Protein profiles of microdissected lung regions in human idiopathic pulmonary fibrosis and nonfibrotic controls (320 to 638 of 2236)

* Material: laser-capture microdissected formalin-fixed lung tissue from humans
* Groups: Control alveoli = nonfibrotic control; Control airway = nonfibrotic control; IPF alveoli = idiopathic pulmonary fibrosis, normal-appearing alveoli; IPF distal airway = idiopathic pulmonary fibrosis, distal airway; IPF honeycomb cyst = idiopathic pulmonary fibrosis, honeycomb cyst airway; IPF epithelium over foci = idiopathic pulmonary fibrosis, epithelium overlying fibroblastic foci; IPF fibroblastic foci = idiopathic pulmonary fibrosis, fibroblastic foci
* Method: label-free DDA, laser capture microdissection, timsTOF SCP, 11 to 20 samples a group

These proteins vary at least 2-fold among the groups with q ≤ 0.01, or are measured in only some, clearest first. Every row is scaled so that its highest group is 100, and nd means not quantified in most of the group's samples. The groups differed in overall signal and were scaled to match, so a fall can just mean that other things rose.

gene,Control alveoli,Control airway,IPF alveoli,IPF distal airway,IPF honeycomb cyst,IPF epithelium over foci,IPF fibroblastic foci
COG1,100,44,45,5,3,35,nd
F11R,nd,100,83,94,74,78,16
CFAP57,nd,8,85,27,13,19,100
SNCG,nd,nd,nd,2,nd,nd,100
SPON1,nd,nd,36,8,8,50,100
AHNAK,40,21,58,30,24,27,100
TRAP1,16,100,11,79,66,41,12
IGLL5,32,11,67,24,33,55,100
FERMT3,100,nd,96,14,16,75,70
NIT2,34,68,41,100,72,30,16
DNAI3,nd,nd,nd,9,4,nd,100
TPPP,nd,100,13,72,31,nd,8
ARPC2,23,19,44,22,34,42,100
GNG2,100,nd,93,nd,14,22,84
RHOG,nd,nd,24,14,15,17,100
PPOX,nd,100,nd,100,47,9,nd
HNRNPF,14,91,29,100,65,53,26
COTL1,nd,nd,12,16,20,24,100
GSTM3,46,17,41,18,30,26,100
IGKV3-7,75,15,80,20,33,65,100
HBA1,59,9,100,7,14,39,29
NUP98,nd,3,100,2,2,nd,nd
CFB,nd,nd,7,14,24,20,100
SUSD2,100,22,72,9,9,37,21
CFAP69,nd,nd,nd,6,nd,nd,100
CFL2,nd,nd,42,10,nd,20,100
EZR,46,97,40,99,100,51,25
PFKM,nd,16,39,15,29,24,100
APOB,nd,nd,5,3,3,17,100
TFRC,48,6,35,5,6,100,21
GOLGB1,nd,19,11,100,88,24,6
HMGB3,nd,100,nd,96,72,56,14
POR,47,78,51,100,73,64,21
HDGF,24,62,17,100,73,29,75
HBB,61,11,100,8,16,39,33
SF1,nd,80,11,100,88,45,57
ALB,33,12,63,22,18,34,100
LMNB1,9,63,18,100,55,33,32
CGN,nd,100,14,95,73,69,nd
LASP1,49,26,62,33,30,50,100
IGF2BP2,nd,87,nd,100,39,19,6
BAZ1B,87,nd,100,10,3,32,10
ACADM,15,44,20,100,49,27,29
HLA-A,98,21,100,14,32,50,25
AZU1,100,3,37,3,4,11,16
SFTPB,48,100,51,33,76,85,8
ARL6IP5,80,9,79,36,59,54,100
UNC13D,nd,nd,nd,nd,nd,6,100
SERPINB9,nd,nd,100,5,8,9,40
MYO1B,47,16,100,22,37,80,72
S100A10,21,10,22,12,34,23,100
IGHV4-61,17,7,53,23,26,51,100
TXNDC5,26,14,44,26,32,38,100
SYNE2,nd,100,nd,78,62,14,nd
ALDH3A2,84,88,94,63,69,100,18
NES,90,14,100,9,8,20,43
PALM2AKAP2,54,nd,100,nd,nd,7,35
CNN3,38,3,100,2,2,7,44
PPIB,21,18,28,34,54,39,100
ILF3,14,68,28,100,81,72,51
TUBB2A,12,100,16,92,30,18,26
MRPL39,nd,nd,100,4,3,nd,nd
SEC23B,nd,98,17,93,100,60,nd
HBD,64,10,100,8,16,60,34
PFN1,48,30,56,37,47,55,100
SEPTIN7,20,15,25,32,28,21,100
RPS7,nd,11,16,50,41,10,100
AGA,100,57,62,23,22,70,7
ASS1,14,33,15,47,100,25,19
IGHM,32,9,63,9,14,58,100
LPCAT1,83,nd,100,nd,12,87,nd
DYNLRB1,33,100,49,99,51,37,25
PRPF6,nd,62,nd,100,95,49,15
MRE11,nd,12,nd,27,20,100,6
XRN2,nd,64,17,100,90,40,9
SORBS3,nd,nd,26,13,nd,nd,100
HSP90AA1,43,88,33,100,69,35,49
DPP7,77,54,83,41,50,100,15
DYSF,100,nd,3,nd,nd,2,2
PDLIM5,nd,5,nd,21,28,16,100
PMPCA,nd,81,56,95,100,79,17
LYZ,100,29,54,10,10,45,17
RDX,93,9,100,29,27,34,59
RALA,100,36,97,50,37,19,71
FKBP8,nd,100,46,81,67,35,21
TACSTD2,20,99,26,78,71,100,nd
COLGALT1,nd,nd,33,nd,13,100,43
IGHG2,45,8,58,18,29,54,100
EWSR1,24,66,21,100,67,40,39
SRSF1,37,100,45,85,85,72,24
CIRBP,nd,73,16,100,89,27,73
SART3,nd,96,18,100,88,58,24
SSB,nd,23,nd,73,92,14,100
HIBCH,nd,58,14,100,71,28,nd
ADH5,nd,25,11,38,50,32,100
ENAH,nd,18,nd,32,36,8,100
DCTN3,30,15,23,25,22,15,100
AQP1,80,nd,100,nd,8,58,48
ESD,nd,11,nd,40,33,nd,100
CILP,100,nd,35,nd,nd,nd,5
PPFIA1,nd,nd,nd,6,3,nd,100
BLVRB,100,49,97,25,28,57,19
FBP1,42,22,74,13,23,100,28
PCYT2,nd,100,nd,76,42,nd,12
BAX,62,44,60,39,47,100,17
TMT1A,42,100,30,91,57,26,24
STAT3,nd,42,12,68,69,31,100
CALR,27,17,29,25,35,30,100
DNPEP,15,9,100,10,8,7,5
SNRPN,nd,96,45,96,84,100,18
EMC2,nd,72,68,70,70,100,18
C9,24,7,25,12,7,21,100
NUP214,nd,11,nd,67,41,nd,100
UFC1,nd,18,4,59,100,5,4
PEBP1,35,38,39,45,47,27,100
CAPG,63,23,78,28,50,100,91
CLINT1,nd,41,7,100,84,14,44
ECM1,100,41,68,24,27,52,12
NCCRP1,100,35,33,12,13,22,7
PDLIM3,nd,nd,nd,nd,nd,10,100
MMP9,100,32,53,11,7,23,9
NUP93,nd,78,17,100,88,42,22
LGALS7,100,41,31,17,20,52,7
WDR13,nd,100,nd,89,58,nd,16
PEA15,69,23,65,28,29,36,100
STK11IP,nd,nd,nd,31,11,nd,100
DDX60,nd,100,nd,5,3,nd,nd
ARFGAP1,77,100,57,28,16,24,2
STIP1,nd,58,14,100,77,25,47
PSMB5,100,39,43,17,18,30,12
LCP1,99,23,100,16,24,81,66
MAP7,100,4,nd,7,5,nd,nd
HIP1,nd,nd,73,nd,8,37,100
AFG3L2,28,100,32,86,70,76,22
HVCN1,100,25,93,nd,19,97,47
TIMP3,100,13,19,9,8,9,83
AP3B1,nd,17,18,77,82,23,100
TPM3,100,44,78,24,27,68,41
STARD10,nd,94,nd,100,100,34,nd
HNRNPDL,24,63,24,97,86,48,100
DTD1,100,88,58,42,33,58,18
AP2B1,29,18,38,29,27,32,100
SUMF2,29,100,61,88,84,85,24
MAPRE3,nd,100,nd,47,33,<1,76
SBDS,65,29,64,26,34,39,100
RTCB,30,81,34,100,83,71,75
CKAP4,24,20,36,21,29,53,100
GIPC1,nd,65,30,49,81,100,11
SF3A1,nd,93,21,100,82,63,32
GLRX,100,64,58,9,12,31,8
TM9SF2,nd,75,nd,62,100,59,14
CHD4,nd,81,15,100,91,70,20
DDB1,24,100,35,84,74,44,64
PCNA,nd,100,nd,21,15,13,8
CALU,27,19,33,24,31,36,100
CPNE1,31,20,26,22,40,29,100
TPD52L2,43,22,36,25,43,30,100
SYNGR2,100,26,85,19,41,55,27
MYEF2,nd,100,12,86,47,26,nd
TUBA1A,37,100,42,97,46,35,47
PRRC2C,nd,50,100,2,2,6,nd
TMED1,nd,100,nd,63,63,69,19
ALKBH5,nd,nd,nd,6,nd,nd,100
RO60,92,100,61,41,26,74,12
PCCA,nd,21,19,59,100,14,nd
PNN,100,18,19,42,27,13,10
PAFAH1B1,24,18,24,35,58,21,100
GC,nd,nd,36,14,10,18,100
NCSTN,97,94,100,62,52,97,22
CORO1B,23,15,44,25,42,29,100
QKI,93,39,100,19,25,63,85
FMO3,nd,24,7,5,6,nd,100
SF3B2,30,81,21,100,79,67,23
ERCC5,nd,nd,nd,6,12,nd,100
GNA11,33,46,36,48,49,21,100
DNAJB1,40,91,39,95,100,52,26
ARG1,100,41,43,17,14,26,10
SFN,44,35,34,26,41,100,10
RPRD1B,nd,94,nd,100,74,38,27
PRPF8,nd,62,nd,100,85,16,16
RBM12,nd,100,55,72,60,99,19
NUBPL,nd,4,100,4,3,nd,nd
HADH,27,77,17,100,68,28,35
UAP1,nd,39,nd,75,100,nd,12
LAMP1,86,17,100,31,42,51,97
EFTUD2,nd,39,10,100,62,34,35
EPHX1,38,76,44,100,71,20,31
TUBB2B,17,58,24,100,56,17,67
MMUT,nd,49,nd,96,100,34,16
RAP2B,68,nd,64,27,24,39,100
PTPRF,100,34,21,2,2,33,nd
MPRIP,nd,11,100,9,9,30,9
PPID,nd,75,nd,100,52,11,nd
GNAI2,84,49,96,47,38,54,100
LAD1,nd,nd,nd,6,29,100,nd
DDAH2,100,31,98,28,26,61,94
MCTS1,nd,nd,92,11,20,100,10
PSMB3,78,100,79,54,49,62,20
LNPK,nd,100,7,15,15,9,19
APOA2,nd,nd,30,21,11,22,100
IMPA2,100,35,48,19,20,39,9
CNP,nd,15,22,38,63,17,100
TAP2,100,nd,100,11,24,71,20
STXBP2,61,53,49,42,52,100,17
IGKV3D-11,87,20,100,21,39,73,97
PKP1,100,32,32,17,16,35,7
DDX1,18,84,29,100,92,57,63
UBA6,nd,1,nd,100,30,nd,1
HSD17B8,nd,93,30,100,57,34,19
TJP1,74,11,83,12,15,100,16
HRG,nd,nd,39,8,11,29,100
COL6A6,100,nd,78,6,7,4,55
CEACAM6,nd,8,27,8,33,100,nd
GSTP1,36,99,36,100,79,32,50
PTBP1,29,80,19,100,95,49,61
HNRNPA1,51,100,67,86,64,86,27
SERPINB1,100,66,69,37,42,58,25
TJP3,nd,100,nd,72,40,13,nd
HSPA1A,43,100,40,100,69,34,48
SH3KBP1,100,nd,30,2,2,nd,5
PTK7,17,17,20,20,26,38,100
XPO1,18,66,16,100,83,31,43
TMEM205,nd,100,nd,73,79,57,13
CDH5,64,nd,100,nd,nd,nd,11
PLD3,66,100,65,80,8,98,12
C1QB,14,nd,19,nd,nd,21,100
RAB23,nd,nd,nd,17,13,nd,100
ARL8B,nd,nd,26,35,32,36,100
SON,nd,100,nd,98,82,37,16
HK3,99,nd,55,nd,6,100,10
GOLM1,nd,19,nd,74,100,10,10
AEBP1,23,nd,12,nd,nd,36,100
BRI3BP,100,32,nd,5,3,nd,nd
AMBP,40,nd,49,24,11,28,100
CSDE1,nd,54,15,100,88,60,81
NIBAN1,nd,38,16,43,34,13,100
SERPING1,50,13,54,18,33,59,100
GLOD4,nd,51,18,100,83,15,64
TPR,nd,91,14,100,63,37,23
PSMB6,100,40,49,17,19,31,17
SNRNP200,17,65,13,100,65,21,22
DSTN,37,32,35,29,29,28,100
RANBP1,nd,33,29,48,48,23,100
SLC34A2,49,44,57,65,70,100,17
PCYT1A,39,100,26,36,18,36,14
GFPT1,nd,99,22,95,100,48,33
PTGR1,nd,100,14,98,75,33,37
NCOR1,100,54,62,19,12,34,9
RBM39,44,100,26,99,93,55,18
STAT5A,nd,nd,nd,44,39,nd,100
APOO,nd,100,57,81,67,68,24
CNN2,47,12,44,38,39,52,100
EXOSC2,10,11,13,8,2,100,nd
GBA1,100,64,91,32,38,98,19
DHX8,100,20,nd,8,nd,nd,nd
LYPLAL1,25,10,100,10,9,60,8
NOP56,nd,100,nd,55,40,57,10
HSPA1L,nd,100,nd,58,15,52,nd
SPTBN1,85,53,100,44,34,35,60
PRPS1,nd,83,14,100,57,17,28
DMD,nd,nd,nd,6,nd,nd,100
DLAT,32,73,46,100,68,46,27
RARS1,nd,89,15,92,100,34,68
PRPF40A,nd,21,nd,100,74,nd,7
KIF13B,nd,51,nd,100,85,24,11
RAP1B,68,29,62,35,39,39,100
SRSF5,nd,8,nd,19,19,100,11
PURB,100,39,21,19,13,22,8
P4HB,29,29,38,43,53,46,100
VPS13C,nd,100,8,58,66,30,27
ATP1B1,38,72,36,100,99,59,20
CA6,100,28,33,5,9,19,3
SFTPD,nd,nd,41,nd,nd,100,7
GALK1,nd,31,100,19,29,72,63
SUGT1,37,78,30,100,60,25,38
ADAM10,nd,58,93,97,100,88,17
MYO6,32,45,13,74,100,86,27
ATP6V1H,nd,56,78,69,77,100,24
SEPTIN9,27,42,25,57,49,39,100
CC2D1A,100,19,10,30,27,20,7
SMTN,27,nd,15,17,11,19,100
CAP1,87,41,85,35,53,71,100
AHSG,10,nd,100,16,18,18,93
IGLC3,28,13,35,16,20,31,100
MTCH1,72,100,47,68,59,54,23
APOA4,nd,nd,25,7,13,23,100
CRYM,nd,68,7,66,100,8,nd
MFAP4,nd,nd,20,nd,nd,nd,100
RSPH14,nd,79,nd,100,22,9,nd
NEU2,100,29,47,10,12,45,nd
CDK11B,nd,nd,64,nd,9,100,nd
ARRB1,nd,nd,nd,20,13,nd,100
IGKV2-24,100,nd,35,3,4,8,11
ACADS,56,89,89,100,83,81,24
HMOX1,100,74,45,6,7,73,nd
ACSS1,nd,100,nd,97,52,19,nd
POF1B,100,41,32,17,16,36,8
TMSB4X,48,24,85,35,34,78,100
RAC1,94,45,100,39,41,61,93
FABP4,41,17,56,18,19,68,100
TFAM,58,81,45,94,100,53,28
CTSZ,58,37,72,24,32,100,31
BCAM,81,17,100,14,15,22,25
KHDRBS1,25,84,33,100,73,55,51
ANXA2,100,42,70,28,31,52,40
ARPC3,75,35,90,33,46,99,100
ITGAM,100,nd,80,nd,13,37,19
STOML2,24,75,33,100,59,40,25
AZGP1,100,35,72,14,13,37,20
RAB2A,26,38,25,51,60,28,100
PLIN3,34,100,32,83,88,37,74
ECI1,33,100,45,96,64,38,31
KLC1,nd,26,42,46,34,37,100
TUBA3E,40,77,43,100,50,34,68
VAPB,nd,22,nd,100,74,13,52
PAPSS2,100,27,70,14,20,26,19
RMDN3,69,64,60,86,73,100,24
CD34,100,nd,94,nd,nd,nd,24
COX6B1,nd,100,37,91,67,80,25